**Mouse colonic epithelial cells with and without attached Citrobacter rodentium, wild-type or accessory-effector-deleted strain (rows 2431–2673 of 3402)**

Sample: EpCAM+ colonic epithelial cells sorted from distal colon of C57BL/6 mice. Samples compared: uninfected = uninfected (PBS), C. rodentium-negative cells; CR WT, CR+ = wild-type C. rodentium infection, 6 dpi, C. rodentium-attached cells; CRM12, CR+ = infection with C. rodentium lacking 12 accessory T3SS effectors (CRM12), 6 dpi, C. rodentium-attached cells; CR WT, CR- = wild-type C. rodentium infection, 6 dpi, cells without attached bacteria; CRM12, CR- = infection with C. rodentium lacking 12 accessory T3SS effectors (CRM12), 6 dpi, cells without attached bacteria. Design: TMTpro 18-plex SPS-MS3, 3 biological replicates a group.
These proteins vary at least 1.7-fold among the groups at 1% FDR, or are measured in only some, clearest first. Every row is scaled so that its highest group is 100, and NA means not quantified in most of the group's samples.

| symbol | name | matched species | uninfected | CR WT, CR+ | CRM12, CR+ | CR WT, CR- | CRM12, CR- |
| --- | --- | --- | --- | --- | --- | --- | --- |
| Cideb | Lipid transferase CIDEB | Mus musculus | 49 | 100 | 100 | 67 | 66 |
| Echs1 | Enoyl-CoA hydratase, mitochondrial | Mus musculus | 100 | 56 | 60 | 53 | 60 |
| Hnrnpa2b1 | Heterogeneous nuclear ribonucleoproteins A2/B1 | Mus musculus | 100 | 55 | 49 | 65 | 64 |
| Ice1 | Little elongation complex subunit 1 | Mus musculus | 48 | 56 | 60 | 100 | 78 |
| Orc1 | Origin recognition complex subunit 1 | Mus musculus | 48 | 63 | 66 | 100 | 80 |
| argA | Amino-acid acetyltransferase | Citrobacter rodentium | NA | 100 | 49 | NA | NA |
| Edem2 | ER degradation-enhancing alpha-mannosidase-like protein 2 | Mus musculus | 54 | 96 | 89 | 100 | 99 |
| Aldh1b1 | Aldehyde dehydrogenase X, mitochondrial | Mus musculus | 100 | 52 | 59 | 54 | 64 |
| ROD_26621 | CinA-like protein | Citrobacter rodentium | NA | 100 | 45 | NA | NA |
| Yars2 | Tyrosine--tRNA ligase, mitochondrial | Mus musculus | 55 | 76 | 76 | 100 | 98 |
| Cd81 | CD81 antigen | Mus musculus | 56 | 51 | 57 | 100 | 89 |
| Zg16 | Zymogen granule membrane protein 16 | Mus musculus | 75 | 94 | 100 | 44 | 50 |
| Polb | DNA polymerase beta | Mus musculus | 100 | 47 | 43 | 66 | 69 |
| Wfs1 | Wolframin | Mus musculus | 57 | 100 | 96 | 90 | 86 |
| Rfc5 | Replication factor C subunit 5 | Mus musculus | 50 | 68 | 66 | 100 | 79 |
| Serpinb1a | Leukocyte elastase inhibitor A | Mus musculus | 100 | 45 | 50 | 52 | 61 |
| Psmd9 | 26S proteasome non-ATPase regulatory subunit 9 | Mus musculus | 100 | 50 | 47 | 68 | 64 |
| Idh1 | Isocitrate dehydrogenase [NADP] cytoplasmic | Mus musculus | 100 | 58 | 52 | 59 | 59 |
| Slc25a11 | Mitochondrial 2-oxoglutarate/malate carrier protein | Mus musculus | 100 | 51 | 58 | 51 | 55 |
| Reep5 | Receptor expression-enhancing protein 5 | Mus musculus | 48 | 100 | 94 | 68 | 70 |
| Trmt2a | tRNA (uracil-5-)-methyltransferase homolog A | Mus musculus | 63 | 60 | 51 | 100 | 84 |
| Mib1 | E3 ubiquitin-protein ligase MIB1 | Mus musculus | 100 | 56 | 55 | 60 | 68 |
| Srrm2 | Serine/arginine repetitive matrix protein 2 | Mus musculus | 52 | 92 | 96 | 100 | 86 |
| Wasl | Actin nucleation-promoting factor WASL | Mus musculus | 100 | 55 | 45 | 60 | 68 |
| Wdr24 | GATOR2 complex protein WDR24 | Mus musculus | 100 | 52 | 62 | 61 | 68 |
| Prmt3 | Protein arginine N-methyltransferase 3 | Mus musculus | 48 | 76 | 66 | 100 | 89 |
| Fzd5 | Frizzled-5 | Mus musculus | 100 | 48 | 53 | 49 | 53 |
| Slc25a12 | Electrogenic aspartate/glutamate antiporter SLC25A12, mitochondrial | Mus musculus | 100 | 58 | 65 | 55 | 59 |
| Chd1 | Chromodomain-helicase-DNA-binding protein 1 | Mus musculus | 58 | 86 | 84 | 100 | 95 |
| msbA | Lipid A export ATP-binding/permease protein | Citrobacter rodentium | NA | 100 | 43 | NA | NA |
| Pdia6 | Protein disulfide-isomerase A6 | Mus musculus | 56 | 85 | 92 | 94 | 100 |
| Arrdc4 | Arrestin domain-containing protein 4 | Mus musculus | 56 | 98 | 100 | 47 | 50 |
| Capn1 | Calpain-1 catalytic subunit | Mus musculus | 100 | 67 | 59 | 51 | 51 |
| Kif11 | Kinesin-like protein KIF11 | Mus musculus | 44 | 70 | 69 | 100 | 71 |
| Utp23 | rRNA-processing protein UTP23 homolog | Mus musculus | 41 | 59 | 66 | 100 | 84 |
| Cln5 | Bis(monoacylglycero)phosphate synthase CLN5 | Mus musculus | 100 | 57 | 66 | 51 | 64 |
| Prr15l | Proline-rich protein 15-like protein | Mus musculus | 100 | 38 | 44 | 49 | 59 |
| Gba2 | Non-lysosomal glucosylceramidase | Mus musculus | 100 | 55 | 56 | 59 | 68 |
| Dnpep | Aspartyl aminopeptidase | Mus musculus | 100 | 55 | 57 | 60 | 68 |
| Stk25 | Serine/threonine-protein kinase 25 | Mus musculus | 100 | 53 | 55 | 45 | 48 |
| Ccs | Copper chaperone for superoxide dismutase | Mus musculus | 100 | 45 | 56 | 65 | 63 |
| Anxa6 | Annexin A6 | Mus musculus | 100 | 64 | 77 | 44 | 48 |
| Vps26a | Vacuolar protein sorting-associated protein 26A | Mus musculus | 100 | 49 | 49 | 60 | 63 |
| Nagpa | N-acetylglucosamine-1-phosphodiester alpha-N-acetylglucosaminidase | Mus musculus | 50 | 88 | 81 | 100 | 98 |
| Glyctk | Glycerate kinase | Mus musculus | 100 | 48 | 55 | 51 | 53 |
| Ikbip | Inhibitor of nuclear factor kappa-B kinase-interacting protein | Mus musculus | 50 | 85 | 88 | 100 | 100 |
| Jmjd8 | JmjC domain-containing protein 8 | Mus musculus | 50 | 68 | 74 | 97 | 100 |
| Plpp5 | Phospholipid phosphatase 5 | Mus musculus | 47 | 100 | 79 | 86 | 72 |
| Rras2 | Ras-related protein R-Ras2 | Mus musculus | 100 | 58 | 65 | 55 | 62 |
| Txndc11 | Thioredoxin domain-containing protein 11 | Mus musculus | 54 | 93 | 90 | 100 | 91 |
| Prkcz | Protein kinase C zeta type | Mus musculus | 100 | 52 | 58 | 51 | 57 |
| Lpgat1 | Acyl-CoA:lysophosphatidylglycerol acyltransferase 1 | Mus musculus | 52 | 100 | 93 | 84 | 80 |
| Rhot2 | Mitochondrial Rho GTPase 2 | Mus musculus | 100 | 61 | 64 | 56 | 65 |
| Them6 | Protein THEM6 | Mus musculus | 51 | 93 | 80 | 100 | 88 |
| Chga | Chromogranin-A | Mus musculus | 58 | 34 | 48 | 100 | 78 |
| Ppip5k1 | Inositol hexakisphosphate and diphosphoinositol-pentakisphosphate kinase 1 | Mus musculus | 100 | 54 | 47 | 45 | 50 |
| Sumf1 | Formylglycine-generating enzyme | Mus musculus | 47 | 88 | 86 | 94 | 100 |
| Map4k5 | Mitogen-activated protein kinase kinase kinase kinase 5 | Mus musculus | 100 | 54 | 50 | 50 | 53 |
| Hmgcs2 | Hydroxymethylglutaryl-CoA synthase, mitochondrial | Mus musculus | 100 | 28 | 43 | 54 | 69 |
| Ldb3 | LIM domain-binding protein 3 | Mus musculus | 100 | 77 | 77 | 38 | 56 |
| Lpp | Lipoma-preferred partner homolog | Mus musculus | 100 | 55 | 60 | 57 | 56 |
| Txndc16 | Thioredoxin domain-containing protein 16 | Mus musculus | 47 | 54 | 63 | 100 | 97 |
| Skap2 | Src kinase-associated phosphoprotein 2 | Mus musculus | 39 | 100 | 79 | 52 | 50 |
| Dazap1 | DAZ-associated protein 1 | Mus musculus | 100 | 52 | 42 | 82 | 80 |
| Tbc1d22a | TBC1 domain family member 22A | Mus musculus | 100 | 56 | 46 | 57 | 56 |
| Sh3d21 | SH3 domain-containing protein 21 | Mus musculus | 100 | 82 | 77 | 54 | 61 |
| Hyou1 | Hypoxia up-regulated protein 1 | Mus musculus | 56 | 87 | 91 | 99 | 100 |
| Mst1r | Macrophage-stimulating protein receptor | Mus musculus | 58 | 97 | 95 | 100 | 99 |
| Synj1 | Synaptojanin-1 | Mus musculus | 100 | 57 | 52 | 50 | 53 |
| Slc25a37 | Mitoferrin-1 | Mus musculus | 37 | 100 | 83 | 53 | 53 |
| Clcc1 | Chloride channel CLIC-like protein 1 | Mus musculus | 56 | 89 | 95 | 100 | 93 |
| Arhgap17 | Rho GTPase-activating protein 17 | Mus musculus | 100 | 54 | 46 | 51 | 51 |
| Saa1 | Serum amyloid A-1 protein | Mus musculus | 45 | 100 | 80 | 42 | 60 |
| Tpd52l2 | Tumor protein D54 | Mus musculus | 100 | 54 | 58 | 61 | 69 |
| Mtfr1l | Mitochondrial fission regulator 1-like | Mus musculus | 100 | 55 | 56 | 64 | 74 |
| Hint2 | Adenosine 5'-monophosphoramidase HINT2 | Mus musculus | 100 | 52 | 55 | 42 | 51 |
| Eif2ak4 | eIF-2-alpha kinase GCN2 | Mus musculus | 100 | 53 | 54 | 63 | 60 |
| Pcbd2 | Pterin-4-alpha-carbinolamine dehydratase 2 | Mus musculus | 100 | 54 | 63 | 47 | 56 |
| Tcaf2 | TRPM8 channel-associated factor 2 | Mus musculus | 100 | 53 | 57 | 59 | 64 |
| Ubxn6 | UBX domain-containing protein 6 | Mus musculus | 100 | 63 | 69 | 52 | 48 |
| Nkiras2 | NF-kappa-B inhibitor-interacting Ras-like protein 2 | Mus musculus | 100 | 51 | 46 | 66 | 64 |
| Smarca4 | SWI/SNF-related matrix-associated actin-dependent regulator of chromatin subfamily A member 4 | Mus musculus | 55 | 85 | 90 | 100 | 87 |
| Ipo4 | Importin-4 | Mus musculus | 49 | 79 | 75 | 100 | 94 |
| Zbp1 | Z-DNA-binding protein 1 | Mus musculus | 40 | 97 | 57 | 100 | 78 |
| Elavl1 | ELAV-like protein 1 | Mus musculus | 100 | 54 | 48 | 65 | 62 |
| B4galnt1 | Beta-1,4 N-acetylgalactosaminyltransferase 1 | Mus musculus | 36 | 78 | 53 | 100 | 67 |
| Cwh43 | PGAP2-interacting protein | Mus musculus | 49 | 100 | 72 | 50 | 42 |
| Fgd4 | FYVE, RhoGEF and PH domain-containing protein 4 | Mus musculus | 100 | 72 | 65 | 52 | 63 |
| Ptcd1 | Pentatricopeptide repeat-containing protein 1, mitochondrial | Mus musculus | 58 | 81 | 79 | 100 | 97 |
| Nhsl3 | NHS-like protein 3 | Mus musculus | 100 | 69 | 67 | 50 | 59 |
| Pdlim3 | PDZ and LIM domain protein 3 | Mus musculus | 99 | 100 | 100 | 45 | 46 |
| Txnrd2 | Thioredoxin reductase 2, mitochondrial | Mus musculus | 100 | 49 | 61 | 61 | 66 |
| Aco2 | Aconitate hydratase, mitochondrial | Mus musculus | 100 | 58 | 60 | 49 | 57 |
| Malsu1 | Mitochondrial assembly of ribosomal large subunit protein 1 | Mus musculus | 55 | 70 | 69 | 92 | 100 |
| Tpm4 | Tropomyosin alpha-4 chain | Mus musculus | 100 | 56 | 61 | 52 | 63 |
| Hid1 | Protein HID1 | Mus musculus | 100 | 67 | 66 | 55 | 63 |
| Qsox2 | Sulfhydryl oxidase 2 | Mus musculus | 54 | 70 | 79 | 100 | 92 |
| Decr1 | 2,4-dienoyl-CoA reductase [(3E)-enoyl-CoA-producing], mitochondrial | Mus musculus | 100 | 56 | 58 | 48 | 56 |
| artP | Arginine ABC transporter, ATP-binding protein | Citrobacter rodentium | NA | 100 | 49 | NA | NA |
| Ccdc22 | Coiled-coil domain-containing protein 22 | Mus musculus | 100 | 53 | 50 | 63 | 64 |
| Arf2 | ADP-ribosylation factor 2 | Mus musculus | 100 | 90 | 83 | 56 | 57 |
| Plin2 | Perilipin-2 | Mus musculus | 85 | 100 | 74 | 49 | 46 |
| Pgap4 | GPI-N-acetylgalactosamine transferase PGAP4 | Mus musculus | 100 | 48 | 57 | 44 | 48 |
| Mecom | Histone-lysine N-methyltransferase MECOM | Mus musculus | 55 | 68 | 66 | 100 | 83 |
| Acly | ATP-citrate synthase | Mus musculus | 100 | 58 | 57 | 60 | 59 |
| Tmem35a | Novel acetylcholine receptor chaperone | Mus musculus | 100 | 48 | 61 | 57 | 63 |
| Chd7 | Chromodomain-helicase-DNA-binding protein 7 | Mus musculus | 54 | 81 | 82 | 100 | 85 |
| Lrrc26 | Leucine-rich repeat-containing protein 26 | Mus musculus | 49 | 100 | 94 | 85 | 80 |
| Scamp5 | Secretory carrier-associated membrane protein 5 | Mus musculus | 100 | 58 | 69 | 54 | 60 |
| Sec23ip | SEC23-interacting protein | Mus musculus | 100 | 66 | 47 | 48 | 46 |
| Ptpre | Receptor-type tyrosine-protein phosphatase epsilon | Mus musculus | 100 | 62 | 69 | 52 | 56 |
| Tbl1x | F-box-like/WD repeat-containing protein TBL1X | Mus musculus | 56 | 86 | 87 | 100 | 93 |
| Pola2 | DNA polymerase alpha subunit B | Mus musculus | 52 | 65 | 62 | 100 | 85 |
| Prkx | cAMP-dependent protein kinase catalytic subunit PRKX | Mus musculus | 100 | 53 | 67 | 51 | 53 |
| Tent4b | Terminal nucleotidyltransferase 4B | Mus musculus | 54 | 70 | 70 | 100 | 85 |
| Hsd17b2 | Estradiol 17-beta-dehydrogenase 2 | Mus musculus | 100 | 69 | 78 | 49 | 51 |
| Cox10 | Protoheme IX farnesyltransferase, mitochondrial | Mus musculus | 46 | 61 | 70 | 100 | 92 |
| Adprs | ADP-ribosylhydrolase ARH3 | Mus musculus | 100 | 57 | 60 | 55 | 61 |
| Cdc14a | Dual specificity protein phosphatase CDC14A | Mus musculus | 100 | 44 | 40 | 39 | 65 |
| Ufd1 | Ubiquitin recognition factor in ER-associated degradation protein 1 | Mus musculus | 100 | 54 | 54 | 67 | 68 |
| Acot13 | Acyl-coenzyme A thioesterase 13 | Mus musculus | 100 | 51 | 59 | 53 | 59 |
| Alad | Delta-aminolevulinic acid dehydratase | Mus musculus | 100 | 45 | 46 | 59 | 61 |
| rfbB | dTDP-glucose 4,6-dehydratase | Citrobacter rodentium | NA | 100 | 44 | NA | NA |
| Ehmt2 | Histone-lysine N-methyltransferase EHMT2 | Mus musculus | 51 | 76 | 73 | 100 | 81 |
| B3GNT2 | N-acetyllactosaminide beta-1,3-N-acetylglucosaminyltransferase 2 | Mus musculus | 100 | 75 | 75 | 54 | 69 |
| Dnajc3 | DnaJ homolog subfamily C member 3 | Mus musculus | 54 | 86 | 96 | 98 | 100 |
| Rnf128 | E3 ubiquitin-protein ligase RNF128 | Mus musculus | 34 | 100 | 69 | 67 | 73 |
| LRWD1 | Leucine-rich repeat and WD repeat-containing protein 1 | Mus musculus | 54 | 72 | 72 | 100 | 89 |
| Ppp2r2a | Serine/threonine-protein phosphatase 2A 55 kDa regulatory subunit B alpha isoform | Mus musculus | 100 | 52 | 49 | 51 | 47 |
| Eloa | Elongin-A | Mus musculus | 52 | 100 | 93 | 74 | 67 |
| Kifc1 | Kinesin-like protein KIFC1 | Mus musculus | 54 | 75 | 78 | 100 | 90 |
| Cert1 | Ceramide transfer protein | Mus musculus | 100 | 52 | 43 | 66 | 62 |
| Top1 | DNA topoisomerase 1 | Mus musculus | 56 | 78 | 83 | 100 | 92 |
| Lmnb2 | Lamin-B2 | Mus musculus | 100 | 65 | 66 | 55 | 59 |
| Agpat5 | 1-acyl-sn-glycerol-3-phosphate acyltransferase epsilon | Mus musculus | 100 | 53 | 62 | 58 | 63 |
| Slc38a2 | Sodium-coupled neutral amino acid symporter 2 | Mus musculus | 42 | 82 | 100 | 96 | 81 |
| Acat2 | Acetyl-CoA acetyltransferase, cytosolic | Mus musculus | 100 | 49 | 54 | 79 | 81 |
| Ranbp3 | Ran-binding protein 3 | Mus musculus | 100 | 51 | 48 | 90 | 73 |
| Pfkp | ATP-dependent 6-phosphofructokinase, platelet type | Mus musculus | 100 | 51 | 49 | 53 | 52 |
| Dynlrb1 | Dynein light chain roadblock-type 1 | Mus musculus | 100 | 49 | 53 | 50 | 63 |
| Wdr81 | WD repeat-containing protein 81 | Mus musculus | 100 | 53 | 59 | 58 | 66 |
| Gas2l1 | GAS2-like protein 1 | Mus musculus | 100 | 68 | 63 | 49 | 62 |
| Wipf2 | WAS/WASL-interacting protein family member 2 | Mus musculus | 100 | 54 | 46 | 45 | 57 |
| Nub1 | NEDD8 ultimate buster 1 | Mus musculus | 100 | 50 | 46 | 66 | 58 |
| Mospd3 | Motile sperm domain-containing protein 3 | Mus musculus | 46 | 94 | 86 | 100 | 88 |
| Man2b2 | Epididymis-specific alpha-mannosidase | Mus musculus | 100 | 59 | 73 | 55 | 67 |
| Tap1 | Antigen peptide transporter 1 | Mus musculus | 55 | 100 | 79 | 100 | 78 |
| Entpd7 | Ectonucleoside triphosphate diphosphohydrolase 7 | Mus musculus | 53 | 100 | 94 | 100 | 99 |
| Cntrl | Centriolin | Mus musculus | 52 | 56 | 54 | 100 | 79 |
| Gltp | Glycolipid transfer protein | Mus musculus | 100 | 61 | 58 | 45 | 46 |
| Sirt5 | NAD-dependent protein deacylase sirtuin-5, mitochondrial | Mus musculus | 100 | 56 | 59 | 50 | 58 |
| Pick1 | PRKCA-binding protein | Mus musculus | 100 | 53 | 47 | 63 | 59 |
| Zdhhc20 | Palmitoyltransferase ZDHHC20 | Mus musculus | 57 | 91 | 89 | 98 | 100 |
| Ikbke | Inhibitor of nuclear factor kappa-B kinase subunit epsilon | Mus musculus | 100 | 55 | 55 | 68 | 72 |
| Stxbp3 | Syntaxin-binding protein 3 | Mus musculus | 100 | 60 | 67 | 57 | 72 |
| Fbxo4 | F-box only protein 4 | Mus musculus | 100 | 66 | 48 | 40 | 47 |
| Polr1c | DNA-directed RNA polymerases I and III subunit RPAC1 | Mus musculus | 47 | 81 | 67 | 100 | 91 |
| Borcs7 | BLOC-1-related complex subunit 7 | Mus musculus | 100 | 45 | 55 | 68 | 71 |
| Ywhae | 14-3-3 protein epsilon | Mus musculus | 100 | 51 | 51 | 71 | 73 |
| Kif21b | Kinesin-like protein KIF21B | Mus musculus | 100 | 60 | 54 | 44 | 50 |
| Ttf1 | Transcription termination factor 1 | Mus musculus | 54 | 82 | 83 | 100 | 90 |
| Wls | Protein wntless homolog | Mus musculus | 51 | 97 | 89 | 100 | 94 |
| Fdxr | NADPH:adrenodoxin oxidoreductase, mitochondrial | Mus musculus | 100 | 48 | 52 | 45 | 55 |
| Snx4 | Sorting nexin-4 | Mus musculus | 100 | 57 | 51 | 57 | 57 |
| Cand1 | Cullin-associated NEDD8-dissociated protein 1 | Mus musculus | 100 | 55 | 56 | 55 | 55 |
| Psme1 | Proteasome activator complex subunit 1 | Mus musculus | 100 | 54 | 47 | 80 | 72 |
| Uck2 | Uridine-cytidine kinase 2 | Mus musculus | 46 | 100 | 84 | 69 | 53 |
| Mcts1 | Malignant T-cell-amplified sequence 1 | Mus musculus | 100 | 43 | 47 | 50 | 50 |
| Nap1l4 | Nucleosome assembly protein 1-like 4 | Mus musculus | 100 | 55 | 55 | 58 | 66 |
| Pin1 | Peptidyl-prolyl cis-trans isomerase NIMA-interacting 1 | Mus musculus | 100 | 56 | 52 | 98 | 98 |
| Hint3 | Adenosine 5'-monophosphoramidase HINT3 | Mus musculus | 100 | 76 | 72 | 47 | 65 |
| Vipas39 | Spermatogenesis-defective protein 39 homolog | Mus musculus | 100 | 53 | 53 | 57 | 58 |
| Kiaa1328 | Protein hinderin | Mus musculus | 50 | 66 | 66 | 100 | 92 |
| Cavin1 | Caveolae-associated protein 1 | Mus musculus | 100 | 78 | 99 | 44 | 51 |
| Smap1 | Stromal membrane-associated protein 1 | Mus musculus | 100 | 65 | 53 | 50 | 49 |
| Cbx3 | Chromobox protein homolog 3 | Mus musculus | 77 | 57 | 58 | 99 | 100 |
| Gclm | Glutamate--cysteine ligase regulatory subunit | Mus musculus | 100 | 56 | 50 | 86 | 81 |
| Slc16a10 | Monocarboxylate transporter 10 | Mus musculus | 61 | 54 | 68 | 94 | 100 |
| Sh3glb2 | Endophilin-B2 | Mus musculus | 100 | 59 | 53 | 68 | 69 |
| Fmo2 | Dimethylaniline monooxygenase [N-oxide-forming] 2 | Mus musculus | 69 | 83 | 100 | 48 | 47 |
| Emp2 | Epithelial membrane protein 2 | Mus musculus | 100 | 47 | 65 | 83 | 90 |
| Tmem82 | Transmembrane protein 82 | Mus musculus | 100 | 35 | 49 | 47 | 44 |
| Llgl1 | Lethal(2) giant larvae protein homolog 1 | Mus musculus | 100 | 58 | 53 | 67 | 65 |
| Nck2 | Cytoplasmic protein NCK2 | Mus musculus | 100 | 59 | 50 | 75 | 72 |
| Tasor2 | Protein TASOR 2 | Mus musculus | 53 | 70 | 71 | 100 | 82 |
| Vasp | Vasodilator-stimulated phosphoprotein | Mus musculus | 100 | 52 | 50 | 58 | 56 |
| Adcy6 | Adenylate cyclase type 6 | Mus musculus | 100 | 56 | 69 | 69 | 75 |
| Rdh16 | Retinol dehydrogenase 16 | Mus musculus | 97 | 89 | 100 | 54 | 69 |
| Q5XFZ0 | UPF0711 protein C18orf21 homolog | Mus musculus | 50 | 68 | 70 | 100 | 87 |
| Gatd3 | Glutamine amidotransferase-like class 1 domain-containing protein 3, mitochondrial | Mus musculus | 100 | 53 | 63 | 55 | 62 |
| Vma12 | Vacuolar ATPase assembly protein VMA12 | Mus musculus | 54 | 73 | 76 | 100 | 97 |
| torY | Cytochrome c-type protein | Citrobacter rodentium | NA | 100 | 51 | NA | NA |
| Vps35 | Vacuolar protein sorting-associated protein 35 | Mus musculus | 100 | 54 | 50 | 61 | 64 |
| Pdgfrb | Platelet-derived growth factor receptor beta | Mus musculus | 100 | 43 | 42 | 80 | 73 |
| Steap2 | Metalloreductase STEAP2 | Mus musculus | 46 | 68 | 68 | 100 | 80 |
| Apoa1 | Apolipoprotein A-I | Mus musculus | 40 | 100 | 82 | 81 | 77 |
| Rela | Transcription factor p65 | Mus musculus | 100 | 46 | 47 | 89 | 81 |
| Atpaf1 | ATP synthase mitochondrial F1 complex assembly factor 1 | Mus musculus | 100 | 53 | 63 | 65 | 72 |
| Twf1 | Twinfilin-1 | Mus musculus | 100 | 80 | 81 | 51 | 56 |
| Gtpbp1 | GTP-binding protein 1 | Mus musculus | 100 | 65 | 62 | 52 | 52 |
| Suclg2 | Succinate--CoA ligase [GDP-forming] subunit beta, mitochondrial | Mus musculus | 100 | 59 | 70 | 55 | 64 |
| Ppa2 | Inorganic pyrophosphatase 2, mitochondrial | Mus musculus | 100 | 55 | 60 | 56 | 59 |
| Tdrd7 | Tudor domain-containing protein 7 | Mus musculus | 100 | 56 | 46 | 60 | 55 |
| Trip10 | Cdc42-interacting protein 4 | Mus musculus | 100 | 56 | 50 | 52 | 55 |
| Grb2 | Growth factor receptor-bound protein 2 | Mus musculus | 100 | 51 | 51 | 73 | 81 |
| Rap1a | Ras-related protein Rap-1A | Mus musculus | 100 | 77 | 80 | 56 | 66 |
| Sema6a | Semaphorin-6A | Mus musculus | 100 | 71 | 83 | 53 | 61 |
| Dgat1 | Diacylglycerol O-acyltransferase 1 | Mus musculus | 100 | 77 | 79 | 56 | 59 |
| Samm50 | Sorting and assembly machinery component 50 homolog | Mus musculus | 100 | 58 | 60 | 56 | 59 |
| Pcyt1a | Choline-phosphate cytidylyltransferase A | Mus musculus | 100 | 63 | 64 | 51 | 62 |
| Alyref | THO complex subunit 4 | Mus musculus | 52 | 87 | 88 | 100 | 96 |
| Lig1 | DNA ligase 1 | Mus musculus | 46 | 88 | 72 | 100 | 73 |
| Isoc2b | Isochorismatase domain-containing protein 2B | Mus musculus | 100 | 55 | 63 | 51 | 56 |
| Cmtm6 | CKLF-like MARVEL transmembrane domain-containing protein 6 | Mus musculus | 53 | 81 | 84 | 94 | 100 |
| Zbtb8os | Protein archease | Mus musculus | 100 | 39 | 40 | 61 | 56 |
| pspF | Psp operon transcriptional activator | Citrobacter rodentium | NA | 100 | 41 | NA | NA |
| Ppcs | Phosphopantothenate--cysteine ligase | Mus musculus | 100 | 59 | 55 | 56 | 53 |
| Stambp | STAM-binding protein | Mus musculus | 100 | 52 | 54 | 71 | 75 |
| Cox7a2l | Cytochrome c oxidase subunit 7A2-like, mitochondrial | Mus musculus | 55 | 64 | 76 | 100 | 92 |
| Hs6st1 | Heparan-sulfate 6-O-sulfotransferase 1 | Mus musculus | 53 | 100 | 98 | 95 | 90 |
| Gcdh | Glutaryl-CoA dehydrogenase, mitochondrial | Mus musculus | 100 | 61 | 65 | 57 | 66 |
| Misp | Mitotic interactor and substrate of PLK1 | Mus musculus | 100 | 70 | 66 | 51 | 63 |
| Clu | Clusterin | Mus musculus | 65 | 100 | 82 | 50 | 48 |
| Dhrs7b | Dehydrogenase/reductase SDR family member 7B | Mus musculus | 100 | 55 | 67 | 64 | 67 |
| Dhx32 | Putative pre-mRNA-splicing factor ATP-dependent RNA helicase DHX32 | Mus musculus | 100 | 53 | 47 | 64 | 59 |
| Gpr108 | Protein GPR108 | Mus musculus | 50 | 90 | 93 | 99 | 100 |
| Rnf214 | RING finger protein 214 | Mus musculus | 100 | 55 | 58 | 69 | 67 |
| Necap2 | Adaptin ear-binding coat-associated protein 2 | Mus musculus | 100 | 54 | 49 | 51 | 51 |
| Mospd2 | Motile sperm domain-containing protein 2 | Mus musculus | 57 | 95 | 100 | 85 | 84 |
| Lactb2 | Endoribonuclease LACTB2 | Mus musculus | 100 | 58 | 72 | 56 | 62 |
| Kcnq1 | Potassium voltage-gated channel subfamily KQT member 1 | Mus musculus | 64 | 46 | 52 | 100 | 77 |
| Pacs2 | Phosphofurin acidic cluster sorting protein 2 | Mus musculus | 100 | 62 | 58 | 46 | 50 |
| Prpsap2 | Phosphoribosyl pyrophosphate synthase-associated protein 2 | Mus musculus | 100 | 48 | 51 | 70 | 71 |
| Nmes1 | Normal mucosa of esophagus-specific gene 1 protein | Mus musculus | 100 | 50 | 54 | 44 | 55 |
| Gemin2 | Gem-associated protein 2 | Mus musculus | 57 | 74 | 73 | 100 | 95 |
| Ap3s1 | AP-3 complex subunit sigma-1 | Mus musculus | 100 | 56 | 55 | 58 | 59 |
| Tmem242 | Transmembrane protein 242 | Mus musculus | 54 | 63 | 69 | 100 | 96 |
| Sod2 | Superoxide dismutase [Mn], mitochondrial | Mus musculus | 100 | 54 | 65 | 48 | 58 |
| Ino80d | INO80 complex subunit D | Mus musculus | 50 | 81 | 79 | 100 | 85 |
| Etfa | Electron transfer flavoprotein subunit alpha, mitochondrial | Mus musculus | 100 | 57 | 64 | 58 | 63 |
| Btf3l4 | Transcription factor BTF3 homolog 4 | Mus musculus | 100 | 55 | 43 | 44 | 46 |
| Isg20l2 | Interferon-stimulated 20 kDa exonuclease-like 2 | Mus musculus | 53 | 61 | 65 | 100 | 87 |
| Gpat3 | Glycerol-3-phosphate acyltransferase 3 | Mus musculus | 51 | 95 | 100 | 58 | 59 |